Title: Proteomes of three human gastric cell lines (MKN45, HFE145, NUGC-4), parental and IQGAP1 knockout [1-108 of 1298]

Whole-cell proteomes were measured for two gastric cancer lines, MKN45 and NUGC-4, and the immortalized gastric epithelial line HFE145, each as the parental line and as an IQGAP1 knockout. IQGAP1 is a scaffold protein best known for linking signalling to the actin cytoskeleton. In gastric cancer cells it also helps regulate alternative splicing, including an event in NDUFS4, a subunit of mitochondrial respiratory complex I.

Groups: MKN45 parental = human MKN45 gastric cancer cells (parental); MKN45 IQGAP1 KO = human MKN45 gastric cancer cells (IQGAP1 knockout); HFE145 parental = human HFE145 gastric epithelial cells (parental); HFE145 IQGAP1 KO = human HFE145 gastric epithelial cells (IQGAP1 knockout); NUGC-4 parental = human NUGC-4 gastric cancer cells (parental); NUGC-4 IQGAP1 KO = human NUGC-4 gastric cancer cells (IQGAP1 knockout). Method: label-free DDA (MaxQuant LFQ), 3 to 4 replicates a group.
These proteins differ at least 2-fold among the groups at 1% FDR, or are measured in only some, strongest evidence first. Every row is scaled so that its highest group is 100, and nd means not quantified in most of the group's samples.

  AGR2, Anterior gradient protein 2 homolog [O95994] — MKN45 parental = 100, MKN45 IQGAP1 KO = 94, HFE145 parental = <1, HFE145 IQGAP1 KO = <1, NUGC-4 parental = 50, NUGC-4 IQGAP1 KO = 21
  KRT8, Keratin, type II cytoskeletal 8 [P05787] — MKN45 parental = 61, MKN45 IQGAP1 KO = 66, HFE145 parental = <1, HFE145 IQGAP1 KO = <1, NUGC-4 parental = 95, NUGC-4 IQGAP1 KO = 100
  VIM, Vimentin [P08670] — MKN45 parental = <1, MKN45 IQGAP1 KO = <1, HFE145 parental = 100, HFE145 IQGAP1 KO = 57, NUGC-4 parental = <1, NUGC-4 IQGAP1 KO = <1
  MYOF, Myoferlin [Q9NZM1] — MKN45 parental = 76, MKN45 IQGAP1 KO = 100, HFE145 parental = 23, HFE145 IQGAP1 KO = 32, NUGC-4 parental = <1, NUGC-4 IQGAP1 KO = <1
  KRT18, Keratin, type I cytoskeletal 18 [P05783] — MKN45 parental = 72, MKN45 IQGAP1 KO = 69, HFE145 parental = <1, HFE145 IQGAP1 KO = <1, NUGC-4 parental = 82, NUGC-4 IQGAP1 KO = 100
  KRT19, Keratin, type I cytoskeletal 19 [P08727] — MKN45 parental = 47, MKN45 IQGAP1 KO = 49, HFE145 parental = <1, HFE145 IQGAP1 KO = <1, NUGC-4 parental = 97, NUGC-4 IQGAP1 KO = 100
  MAP1B, Microtubule-associated protein 1B [P46821] — MKN45 parental = <1, MKN45 IQGAP1 KO = <1, HFE145 parental = 100, HFE145 IQGAP1 KO = 86, NUGC-4 parental = <1, NUGC-4 IQGAP1 KO = <1
  ALDH3A2, Aldehyde dehydrogenase family 3 member A2 [P51648] — MKN45 parental = 44, MKN45 IQGAP1 KO = 53, HFE145 parental = <1, HFE145 IQGAP1 KO = <1, NUGC-4 parental = 100, NUGC-4 IQGAP1 KO = 57
  KRT7, Keratin, type II cytoskeletal 7 [P08729] — MKN45 parental = 93, MKN45 IQGAP1 KO = 100, HFE145 parental = <1, HFE145 IQGAP1 KO = nd, NUGC-4 parental = 22, NUGC-4 IQGAP1 KO = 38
  MYH10, Myosin-10 [P35580] — MKN45 parental = 9, MKN45 IQGAP1 KO = 27, HFE145 parental = 100, HFE145 IQGAP1 KO = 98, NUGC-4 parental = <1, NUGC-4 IQGAP1 KO = <1
  UGT1A6, UDP-glucuronosyltransferase 1A6 [P19224] — MKN45 parental = 25, MKN45 IQGAP1 KO = 28, HFE145 parental = <1, HFE145 IQGAP1 KO = <1, NUGC-4 parental = 100, NUGC-4 IQGAP1 KO = 28
  ANXA4, Annexin A4 [P09525] — MKN45 parental = 5, MKN45 IQGAP1 KO = 5, HFE145 parental = <1, HFE145 IQGAP1 KO = <1, NUGC-4 parental = 44, NUGC-4 IQGAP1 KO = 100
  EPPK1, Epiplakin [P58107] — MKN45 parental = <1, MKN45 IQGAP1 KO = <1, HFE145 parental = <1, HFE145 IQGAP1 KO = <1, NUGC-4 parental = 59, NUGC-4 IQGAP1 KO = 100
  FLNA, Filamin-A [P21333] — MKN45 parental = 3, MKN45 IQGAP1 KO = 6, HFE145 parental = 75, HFE145 IQGAP1 KO = 100, NUGC-4 parental = <1, NUGC-4 IQGAP1 KO = 2
  COL6A3, Collagen alpha-3(VI) chain [P12111] — MKN45 parental = <1, MKN45 IQGAP1 KO = <1, HFE145 parental = 100, HFE145 IQGAP1 KO = 61, NUGC-4 parental = <1, NUGC-4 IQGAP1 KO = <1
  IQGAP1, Ras GTPase-activating-like protein IQGAP1 [P46940] — MKN45 parental = 34, MKN45 IQGAP1 KO = 1, HFE145 parental = 100, HFE145 IQGAP1 KO = 1, NUGC-4 parental = 10, NUGC-4 IQGAP1 KO = <1
  ITGB4, Integrin beta-4 [P16144] — MKN45 parental = 33, MKN45 IQGAP1 KO = 50, HFE145 parental = <1, HFE145 IQGAP1 KO = <1, NUGC-4 parental = 100, NUGC-4 IQGAP1 KO = 73
  MET, Hepatocyte growth factor receptor [P08581] — MKN45 parental = 89, MKN45 IQGAP1 KO = 100, HFE145 parental = <1, HFE145 IQGAP1 KO = <1, NUGC-4 parental = 7, NUGC-4 IQGAP1 KO = 11
  DPYSL3, Dihydropyrimidinase-related protein 3 [Q14195] — MKN45 parental = 1, MKN45 IQGAP1 KO = 3, HFE145 parental = 100, HFE145 IQGAP1 KO = 39, NUGC-4 parental = <1, NUGC-4 IQGAP1 KO = <1
  SQOR, Sulfide:quinone oxidoreductase, mitochondrial [Q9Y6N5] — MKN45 parental = 100, MKN45 IQGAP1 KO = 95, HFE145 parental = <1, HFE145 IQGAP1 KO = 1, NUGC-4 parental = 41, NUGC-4 IQGAP1 KO = 27
  LGALS1, Galectin-1 [P09382] — MKN45 parental = <1, MKN45 IQGAP1 KO = <1, HFE145 parental = 53, HFE145 IQGAP1 KO = 100, NUGC-4 parental = <1, NUGC-4 IQGAP1 KO = nd
  EPS8L2, Epidermal growth factor receptor kinase substrate 8-like protein 2 [Q9H6S3] — MKN45 parental = <1, MKN45 IQGAP1 KO = 1, HFE145 parental = 2, HFE145 IQGAP1 KO = 3, NUGC-4 parental = 100, NUGC-4 IQGAP1 KO = 96
  EHD2, EH domain-containing protein 2 [Q9NZN4] — MKN45 parental = <1, MKN45 IQGAP1 KO = 5, HFE145 parental = 76, HFE145 IQGAP1 KO = 100, NUGC-4 parental = nd, NUGC-4 IQGAP1 KO = 2
  PLS1, Plastin-1 [Q14651] — MKN45 parental = 28, MKN45 IQGAP1 KO = 51, HFE145 parental = 2, HFE145 IQGAP1 KO = 2, NUGC-4 parental = 62, NUGC-4 IQGAP1 KO = 100
  TRAP1, Heat shock protein 75 kDa, mitochondrial [Q12931] — MKN45 parental = 31, MKN45 IQGAP1 KO = 27, HFE145 parental = 7, HFE145 IQGAP1 KO = 1, NUGC-4 parental = 100, NUGC-4 IQGAP1 KO = 80
  ITGA3, Integrin alpha-3 [P26006] — MKN45 parental = 2, MKN45 IQGAP1 KO = 8, HFE145 parental = 59, HFE145 IQGAP1 KO = 100, NUGC-4 parental = 4, NUGC-4 IQGAP1 KO = 10
  FLNC, Filamin-C [Q14315] — MKN45 parental = 2, MKN45 IQGAP1 KO = <1, HFE145 parental = 100, HFE145 IQGAP1 KO = 87, NUGC-4 parental = 2, NUGC-4 IQGAP1 KO = 1
  CALD1, Caldesmon [Q05682] — MKN45 parental = <1, MKN45 IQGAP1 KO = <1, HFE145 parental = 100, HFE145 IQGAP1 KO = 81, NUGC-4 parental = nd, NUGC-4 IQGAP1 KO = nd
  RAI14, Ankycorbin [Q9P0K7] — MKN45 parental = 2, MKN45 IQGAP1 KO = 2, HFE145 parental = 92, HFE145 IQGAP1 KO = 100, NUGC-4 parental = nd, NUGC-4 IQGAP1 KO = nd
  ALDH2, Aldehyde dehydrogenase, mitochondrial [P05091] — MKN45 parental = 48, MKN45 IQGAP1 KO = 32, HFE145 parental = 2, HFE145 IQGAP1 KO = 3, NUGC-4 parental = 100, NUGC-4 IQGAP1 KO = 51
  ACAA1, 3-ketoacyl-CoA thiolase, peroxisomal [P09110] — MKN45 parental = 24, MKN45 IQGAP1 KO = 36, HFE145 parental = 3, HFE145 IQGAP1 KO = 2, NUGC-4 parental = 100, NUGC-4 IQGAP1 KO = 90
  MYO1B, Unconventional myosin-Ib [O43795] — MKN45 parental = 23, MKN45 IQGAP1 KO = 26, HFE145 parental = 91, HFE145 IQGAP1 KO = 100, NUGC-4 parental = 2, NUGC-4 IQGAP1 KO = 8
  ALCAM, CD166 antigen [Q13740] — MKN45 parental = 2, MKN45 IQGAP1 KO = <1, HFE145 parental = 22, HFE145 IQGAP1 KO = 20, NUGC-4 parental = 29, NUGC-4 IQGAP1 KO = 100
  EPS8, Epidermal growth factor receptor kinase substrate 8 [Q12929] — MKN45 parental = 15, MKN45 IQGAP1 KO = 12, HFE145 parental = 3, HFE145 IQGAP1 KO = 2, NUGC-4 parental = 96, NUGC-4 IQGAP1 KO = 100
  PON2, Serum paraoxonase/arylesterase 2 [Q15165] — MKN45 parental = 100, MKN45 IQGAP1 KO = 81, HFE145 parental = 4, HFE145 IQGAP1 KO = 3, NUGC-4 parental = 26, NUGC-4 IQGAP1 KO = 15
  ACOX1, Peroxisomal acyl-coenzyme A oxidase 1 [Q15067] — MKN45 parental = 10, MKN45 IQGAP1 KO = 10, HFE145 parental = 1, HFE145 IQGAP1 KO = 4, NUGC-4 parental = 100, NUGC-4 IQGAP1 KO = 74
  PYCR1, Pyrroline-5-carboxylate reductase 1, mitochondrial [P32322] — MKN45 parental = 23, MKN45 IQGAP1 KO = 27, HFE145 parental = 3, HFE145 IQGAP1 KO = 2, NUGC-4 parental = 100, NUGC-4 IQGAP1 KO = 79
  AK2, Adenylate kinase 2, mitochondrial [P54819] — MKN45 parental = 28, MKN45 IQGAP1 KO = 38, HFE145 parental = 9, HFE145 IQGAP1 KO = 1, NUGC-4 parental = 100, NUGC-4 IQGAP1 KO = 61
  CKAP4, Cytoskeleton-associated protein 4 [Q07065] — MKN45 parental = 62, MKN45 IQGAP1 KO = 52, HFE145 parental = 100, HFE145 IQGAP1 KO = 79, NUGC-4 parental = 13, NUGC-4 IQGAP1 KO = 4
  HSD17B2, 17-beta-hydroxysteroid dehydrogenase type 2 [P37059] — MKN45 parental = 1, MKN45 IQGAP1 KO = <1, HFE145 parental = nd, HFE145 IQGAP1 KO = nd, NUGC-4 parental = 100, NUGC-4 IQGAP1 KO = 32
  GNAI2, Guanine nucleotide-binding protein G(i) subunit alpha-2 [P04899] — MKN45 parental = 8, MKN45 IQGAP1 KO = 9, HFE145 parental = 95, HFE145 IQGAP1 KO = 100, NUGC-4 parental = 5, NUGC-4 IQGAP1 KO = 7
  TES, Testin [Q9UGI8] — MKN45 parental = 50, MKN45 IQGAP1 KO = 100, HFE145 parental = <1, HFE145 IQGAP1 KO = 1, NUGC-4 parental = 2, NUGC-4 IQGAP1 KO = 2
  CTNNB1, Catenin beta-1 [P35222] — MKN45 parental = 47, MKN45 IQGAP1 KO = 70, HFE145 parental = 100, HFE145 IQGAP1 KO = 98, NUGC-4 parental = 4, NUGC-4 IQGAP1 KO = 3
  ACTN1, Alpha-actinin-1 [P12814] — MKN45 parental = 10, MKN45 IQGAP1 KO = 16, HFE145 parental = 67, HFE145 IQGAP1 KO = 100, NUGC-4 parental = 1, NUGC-4 IQGAP1 KO = 10
  SLC2A1, Solute carrier family 2, facilitated glucose transporter member 1 [P11166] — MKN45 parental = 64, MKN45 IQGAP1 KO = 100, HFE145 parental = 74, HFE145 IQGAP1 KO = 72, NUGC-4 parental = 6, NUGC-4 IQGAP1 KO = 5
  PPA2, Inorganic pyrophosphatase 2, mitochondrial [Q9H2U2] — MKN45 parental = 39, MKN45 IQGAP1 KO = 62, HFE145 parental = 2, HFE145 IQGAP1 KO = nd, NUGC-4 parental = 100, NUGC-4 IQGAP1 KO = 69
  ERO1A, ERO1-like protein alpha [Q96HE7] — MKN45 parental = 88, MKN45 IQGAP1 KO = 100, HFE145 parental = 15, HFE145 IQGAP1 KO = 5, NUGC-4 parental = 74, NUGC-4 IQGAP1 KO = 44
  THEM6, Protein THEM6 [Q8WUY1] — MKN45 parental = 74, MKN45 IQGAP1 KO = 87, HFE145 parental = 7, HFE145 IQGAP1 KO = 2, NUGC-4 parental = 100, NUGC-4 IQGAP1 KO = 55
  SMC2, Structural maintenance of chromosomes protein 2 [O95347] — MKN45 parental = 7, MKN45 IQGAP1 KO = 9, HFE145 parental = 81, HFE145 IQGAP1 KO = 100, NUGC-4 parental = 4, NUGC-4 IQGAP1 KO = 3
  LAD1, Ladinin-1 [O00515] — MKN45 parental = 65, MKN45 IQGAP1 KO = 73, HFE145 parental = 3, HFE145 IQGAP1 KO = 4, NUGC-4 parental = 62, NUGC-4 IQGAP1 KO = 100
  MYH9, Myosin-9 [P35579] — MKN45 parental = 15, MKN45 IQGAP1 KO = 22, HFE145 parental = 90, HFE145 IQGAP1 KO = 100, NUGC-4 parental = 12, NUGC-4 IQGAP1 KO = 18
  EHD4, EH domain-containing protein 4 [Q9H223] — MKN45 parental = 44, MKN45 IQGAP1 KO = 35, HFE145 parental = 100, HFE145 IQGAP1 KO = 79, NUGC-4 parental = 4, NUGC-4 IQGAP1 KO = 8
  STOM, Stomatin [P27105] — MKN45 parental = 24, MKN45 IQGAP1 KO = 17, HFE145 parental = 84, HFE145 IQGAP1 KO = 100, NUGC-4 parental = 13, NUGC-4 IQGAP1 KO = 6
  HMOX2, Heme oxygenase 2 [P30519] — MKN45 parental = 31, MKN45 IQGAP1 KO = 31, HFE145 parental = 18, HFE145 IQGAP1 KO = 8, NUGC-4 parental = 100, NUGC-4 IQGAP1 KO = 79
  ATP1B3, Sodium/potassium-transporting ATPase subunit beta-3 [P54709] — MKN45 parental = 25, MKN45 IQGAP1 KO = 23, HFE145 parental = 87, HFE145 IQGAP1 KO = 100, NUGC-4 parental = 5, NUGC-4 IQGAP1 KO = 4
  FLNB, Filamin-B [O75369] — MKN45 parental = 50, MKN45 IQGAP1 KO = 71, HFE145 parental = 75, HFE145 IQGAP1 KO = 100, NUGC-4 parental = 4, NUGC-4 IQGAP1 KO = 7
  POR, NADPH--cytochrome P450 reductase [P16435] — MKN45 parental = 87, MKN45 IQGAP1 KO = 100, HFE145 parental = 25, HFE145 IQGAP1 KO = 8, NUGC-4 parental = 51, NUGC-4 IQGAP1 KO = 33
  MGST1, Microsomal glutathione S-transferase 1 [P10620] — MKN45 parental = 39, MKN45 IQGAP1 KO = 41, HFE145 parental = 8, HFE145 IQGAP1 KO = 5, NUGC-4 parental = 100, NUGC-4 IQGAP1 KO = 49
  AHNAK, Neuroblast differentiation-associated protein AHNAK [Q09666] — MKN45 parental = 7, MKN45 IQGAP1 KO = 11, HFE145 parental = 65, HFE145 IQGAP1 KO = 100, NUGC-4 parental = 12, NUGC-4 IQGAP1 KO = 19
  TCIRG1, V-type proton ATPase 116 kDa subunit a 3 [Q13488] — MKN45 parental = 4, MKN45 IQGAP1 KO = 4, HFE145 parental = 10, HFE145 IQGAP1 KO = 10, NUGC-4 parental = 100, NUGC-4 IQGAP1 KO = 47
  DNM1, Dynamin-1 [Q05193] — MKN45 parental = nd, MKN45 IQGAP1 KO = nd, HFE145 parental = 100, HFE145 IQGAP1 KO = 71, NUGC-4 parental = 5, NUGC-4 IQGAP1 KO = 8
  SLC16A3, Monocarboxylate transporter 4 [O15427] — MKN45 parental = 13, MKN45 IQGAP1 KO = 17, HFE145 parental = 100, HFE145 IQGAP1 KO = 85, NUGC-4 parental = 8, NUGC-4 IQGAP1 KO = 5
  NT5E, 5'-nucleotidase [P21589] — MKN45 parental = 27, MKN45 IQGAP1 KO = 27, HFE145 parental = 100, HFE145 IQGAP1 KO = 70, NUGC-4 parental = 5, NUGC-4 IQGAP1 KO = nd
  FAM3C, Protein FAM3C [Q92520] — MKN45 parental = 74, MKN45 IQGAP1 KO = 100, HFE145 parental = 3, HFE145 IQGAP1 KO = 4, NUGC-4 parental = 6, NUGC-4 IQGAP1 KO = 7
  LIMS1, LIM and senescent cell antigen-like-containing domain protein 1 [P48059] — MKN45 parental = 8, MKN45 IQGAP1 KO = 7, HFE145 parental = 100, HFE145 IQGAP1 KO = 83, NUGC-4 parental = nd, NUGC-4 IQGAP1 KO = nd
  DNAJC10, DnaJ homolog subfamily C member 10 [Q8IXB1] — MKN45 parental = 16, MKN45 IQGAP1 KO = 19, HFE145 parental = 10, HFE145 IQGAP1 KO = 5, NUGC-4 parental = 100, NUGC-4 IQGAP1 KO = 44
  CSPG4, Chondroitin sulfate proteoglycan 4 [Q6UVK1] — MKN45 parental = 1, MKN45 IQGAP1 KO = 2, HFE145 parental = 77, HFE145 IQGAP1 KO = 100, NUGC-4 parental = 2, NUGC-4 IQGAP1 KO = 2
  ETFB, Electron transfer flavoprotein subunit beta [P38117] — MKN45 parental = 87, MKN45 IQGAP1 KO = 100, HFE145 parental = 16, HFE145 IQGAP1 KO = 10, NUGC-4 parental = 84, NUGC-4 IQGAP1 KO = 65
  MAN2A1, Alpha-mannosidase 2 [Q16706] — MKN45 parental = 18, MKN45 IQGAP1 KO = 23, HFE145 parental = 4, HFE145 IQGAP1 KO = 2, NUGC-4 parental = 100, NUGC-4 IQGAP1 KO = 31
  ERMP1, Endoplasmic reticulum metallopeptidase 1 [Q7Z2K6] — MKN45 parental = 27, MKN45 IQGAP1 KO = 45, HFE145 parental = 3, HFE145 IQGAP1 KO = nd, NUGC-4 parental = 100, NUGC-4 IQGAP1 KO = 71
  MDH2, Malate dehydrogenase, mitochondrial [P40926] — MKN45 parental = 97, MKN45 IQGAP1 KO = 100, HFE145 parental = 15, HFE145 IQGAP1 KO = 8, NUGC-4 parental = 88, NUGC-4 IQGAP1 KO = 55
  CNN2, Calponin-2 [Q99439] — MKN45 parental = 71, MKN45 IQGAP1 KO = 81, HFE145 parental = 100, HFE145 IQGAP1 KO = 82, NUGC-4 parental = 8, NUGC-4 IQGAP1 KO = 6
  CPT1A, Carnitine O-palmitoyltransferase 1, liver isoform [P50416] — MKN45 parental = 100, MKN45 IQGAP1 KO = 98, HFE145 parental = 18, HFE145 IQGAP1 KO = 7, NUGC-4 parental = 97, NUGC-4 IQGAP1 KO = 46
  IDH2, Isocitrate dehydrogenase [NADP], mitochondrial [P48735] — MKN45 parental = 62, MKN45 IQGAP1 KO = 100, HFE145 parental = 19, HFE145 IQGAP1 KO = 4, NUGC-4 parental = 60, NUGC-4 IQGAP1 KO = 33
  SSBP1, Single-stranded DNA-binding protein, mitochondrial [Q04837] — MKN45 parental = 59, MKN45 IQGAP1 KO = 67, HFE145 parental = 25, HFE145 IQGAP1 KO = 7, NUGC-4 parental = 100, NUGC-4 IQGAP1 KO = 74
  TM9SF2, Transmembrane 9 superfamily member 2 [Q99805] — MKN45 parental = 83, MKN45 IQGAP1 KO = 100, HFE145 parental = 5, HFE145 IQGAP1 KO = 3, NUGC-4 parental = 38, NUGC-4 IQGAP1 KO = 15
  ECE1, Endothelin-converting enzyme 1 [P42892] — MKN45 parental = 11, MKN45 IQGAP1 KO = 8, HFE145 parental = 91, HFE145 IQGAP1 KO = 100, NUGC-4 parental = 3, NUGC-4 IQGAP1 KO = nd
  PTGES2, Prostaglandin E synthase 2 [Q9H7Z7] — MKN45 parental = 23, MKN45 IQGAP1 KO = 16, HFE145 parental = 4, HFE145 IQGAP1 KO = 4, NUGC-4 parental = 100, NUGC-4 IQGAP1 KO = 90
  HSD17B12, Very-long-chain 3-oxoacyl-CoA reductase [Q53GQ0] — MKN45 parental = 66, MKN45 IQGAP1 KO = 73, HFE145 parental = 17, HFE145 IQGAP1 KO = 11, NUGC-4 parental = 100, NUGC-4 IQGAP1 KO = 65
  HSPE1, 10 kDa heat shock protein, mitochondrial [P61604] — MKN45 parental = 31, MKN45 IQGAP1 KO = 32, HFE145 parental = 11, HFE145 IQGAP1 KO = 6, NUGC-4 parental = 100, NUGC-4 IQGAP1 KO = 58
  LYZ, Lysozyme C [P61626] — MKN45 parental = 5, MKN45 IQGAP1 KO = nd, HFE145 parental = nd, HFE145 IQGAP1 KO = nd, NUGC-4 parental = 100, NUGC-4 IQGAP1 KO = 54
  MSN, Moesin [P26038] — MKN45 parental = 10, MKN45 IQGAP1 KO = 13, HFE145 parental = 100, HFE145 IQGAP1 KO = 95, NUGC-4 parental = 17, NUGC-4 IQGAP1 KO = 34
  TMT1A, Thiol S-methyltransferase TMT1A [Q9H8H3] — MKN45 parental = 90, MKN45 IQGAP1 KO = 100, HFE145 parental = 3, HFE145 IQGAP1 KO = nd, NUGC-4 parental = 6, NUGC-4 IQGAP1 KO = 15
  S100A10, Protein S100-A10 [P60903] — MKN45 parental = 53, MKN45 IQGAP1 KO = 89, HFE145 parental = 86, HFE145 IQGAP1 KO = 100, NUGC-4 parental = 7, NUGC-4 IQGAP1 KO = 8
  ITGAV, Integrin alpha-V [P06756] — MKN45 parental = 29, MKN45 IQGAP1 KO = 29, HFE145 parental = 69, HFE145 IQGAP1 KO = 100, NUGC-4 parental = 6, NUGC-4 IQGAP1 KO = 6
  ETFA, Electron transfer flavoprotein subunit alpha, mitochondrial [P13804] — MKN45 parental = 88, MKN45 IQGAP1 KO = 100, HFE145 parental = 10, HFE145 IQGAP1 KO = 6, NUGC-4 parental = 65, NUGC-4 IQGAP1 KO = 51
  CA2, Carbonic anhydrase 2 [P00918] — MKN45 parental = nd, MKN45 IQGAP1 KO = 1, HFE145 parental = nd, HFE145 IQGAP1 KO = nd, NUGC-4 parental = 67, NUGC-4 IQGAP1 KO = 100
  ITGB1, Integrin beta-1 [P05556] — MKN45 parental = 21, MKN45 IQGAP1 KO = 21, HFE145 parental = 83, HFE145 IQGAP1 KO = 100, NUGC-4 parental = 12, NUGC-4 IQGAP1 KO = 15
  MYO6, Unconventional myosin-VI [Q9UM54] — MKN45 parental = 100, MKN45 IQGAP1 KO = 95, HFE145 parental = 9, HFE145 IQGAP1 KO = 5, NUGC-4 parental = 6, NUGC-4 IQGAP1 KO = 14
  PLIN3, Perilipin-3 [O60664] — MKN45 parental = 86, MKN45 IQGAP1 KO = 78, HFE145 parental = 79, HFE145 IQGAP1 KO = 100, NUGC-4 parental = 9, NUGC-4 IQGAP1 KO = 9
  PPP1R12A, Protein phosphatase 1 regulatory subunit 12A [O14974] — MKN45 parental = 12, MKN45 IQGAP1 KO = 12, HFE145 parental = 92, HFE145 IQGAP1 KO = 100, NUGC-4 parental = 8, NUGC-4 IQGAP1 KO = 11
  SLC12A2, Solute carrier family 12 member 2 [P55011] — MKN45 parental = 100, MKN45 IQGAP1 KO = 51, HFE145 parental = 7, HFE145 IQGAP1 KO = 8, NUGC-4 parental = 47, NUGC-4 IQGAP1 KO = 25
  SLC25A4, ADP/ATP translocase 1 [P12235] — MKN45 parental = 100, MKN45 IQGAP1 KO = 88, HFE145 parental = 4, HFE145 IQGAP1 KO = nd, NUGC-4 parental = 53, NUGC-4 IQGAP1 KO = 27
  IKBIP, Inhibitor of nuclear factor kappa-B kinase-interacting protein [Q70UQ0] — MKN45 parental = 11, MKN45 IQGAP1 KO = 10, HFE145 parental = 100, HFE145 IQGAP1 KO = 45, NUGC-4 parental = 6, NUGC-4 IQGAP1 KO = nd
  ITGA2, Integrin alpha-2 [P17301] — MKN45 parental = 100, MKN45 IQGAP1 KO = 78, HFE145 parental = 50, HFE145 IQGAP1 KO = 17, NUGC-4 parental = 7, NUGC-4 IQGAP1 KO = 19
  HADH, Hydroxyacyl-coenzyme A dehydrogenase, mitochondrial [Q16836] — MKN45 parental = 93, MKN45 IQGAP1 KO = 100, HFE145 parental = 10, HFE145 IQGAP1 KO = 7, NUGC-4 parental = 49, NUGC-4 IQGAP1 KO = 36
  PEX11B, Peroxisomal membrane protein 11B [O96011] — MKN45 parental = 26, MKN45 IQGAP1 KO = 24, HFE145 parental = 6, HFE145 IQGAP1 KO = 3, NUGC-4 parental = 100, NUGC-4 IQGAP1 KO = 46
  HLA-B, HLA class I histocompatibility antigen, B alpha chain [P01889] — MKN45 parental = nd, MKN45 IQGAP1 KO = 7, HFE145 parental = 100, HFE145 IQGAP1 KO = 22, NUGC-4 parental = 5, NUGC-4 IQGAP1 KO = nd
  ILK, Scaffold protein ILK [Q13418] — MKN45 parental = 7, MKN45 IQGAP1 KO = 5, HFE145 parental = 100, HFE145 IQGAP1 KO = 72, NUGC-4 parental = nd, NUGC-4 IQGAP1 KO = nd
  MANF, Mesencephalic astrocyte-derived neurotrophic factor [P55145] — MKN45 parental = 55, MKN45 IQGAP1 KO = 100, HFE145 parental = 28, HFE145 IQGAP1 KO = 10, NUGC-4 parental = 18, NUGC-4 IQGAP1 KO = 9
  HSPD1, 60 kDa heat shock protein, mitochondrial [P10809] — MKN45 parental = 46, MKN45 IQGAP1 KO = 48, HFE145 parental = 17, HFE145 IQGAP1 KO = 13, NUGC-4 parental = 100, NUGC-4 IQGAP1 KO = 96
  CAPN5, Calpain-5 [O15484] — MKN45 parental = 4, MKN45 IQGAP1 KO = 5, HFE145 parental = 9, HFE145 IQGAP1 KO = 10, NUGC-4 parental = 54, NUGC-4 IQGAP1 KO = 100
  CAT, Catalase [P04040] — MKN45 parental = 68, MKN45 IQGAP1 KO = 73, HFE145 parental = 11, HFE145 IQGAP1 KO = 12, NUGC-4 parental = 78, NUGC-4 IQGAP1 KO = 100
  TXLNA, Alpha-taxilin [P40222] — MKN45 parental = 15, MKN45 IQGAP1 KO = 11, HFE145 parental = 87, HFE145 IQGAP1 KO = 100, NUGC-4 parental = 6, NUGC-4 IQGAP1 KO = 7
  GNG12, Guanine nucleotide-binding protein G(I)/G(S)/G(O) subunit gamma-12 [Q9UBI6] — MKN45 parental = 16, MKN45 IQGAP1 KO = 19, HFE145 parental = 78, HFE145 IQGAP1 KO = 100, NUGC-4 parental = 8, NUGC-4 IQGAP1 KO = 6
  CCDC51, Mitochondrial potassium channel [Q96ER9] — MKN45 parental = 36, MKN45 IQGAP1 KO = 35, HFE145 parental = 9, HFE145 IQGAP1 KO = 4, NUGC-4 parental = 100, NUGC-4 IQGAP1 KO = 50
  LPCAT1, Lysophosphatidylcholine acyltransferase 1 [Q8NF37] — MKN45 parental = 87, MKN45 IQGAP1 KO = 100, HFE145 parental = 15, HFE145 IQGAP1 KO = 11, NUGC-4 parental = 16, NUGC-4 IQGAP1 KO = 9
  SUCLG2, Succinate--CoA ligase [GDP-forming] subunit beta, mitochondrial [Q96I99] — MKN45 parental = 4, MKN45 IQGAP1 KO = 6, HFE145 parental = nd, HFE145 IQGAP1 KO = nd, NUGC-4 parental = 100, NUGC-4 IQGAP1 KO = 80

IQGAP1 is near the detection floor in all three knockouts, which confirms the edit, while MET peaks in MKN45, a line known to carry MET amplification. Most of the variation in this profile separates the cell lines rather than knockouts from parents. HFE145 is high in vimentin, filamins, caldesmon and collagen VI and very low in keratins 8, 18 and 19, whereas both cancer lines are keratin-rich; so although HFE145 is described as a gastric epithelial line, its profile here looks largely mesenchymal rather than epithelial. Each knockout is a separate engineered population, so differences between a knockout and its parent may include clonal effects alongside loss of IQGAP1.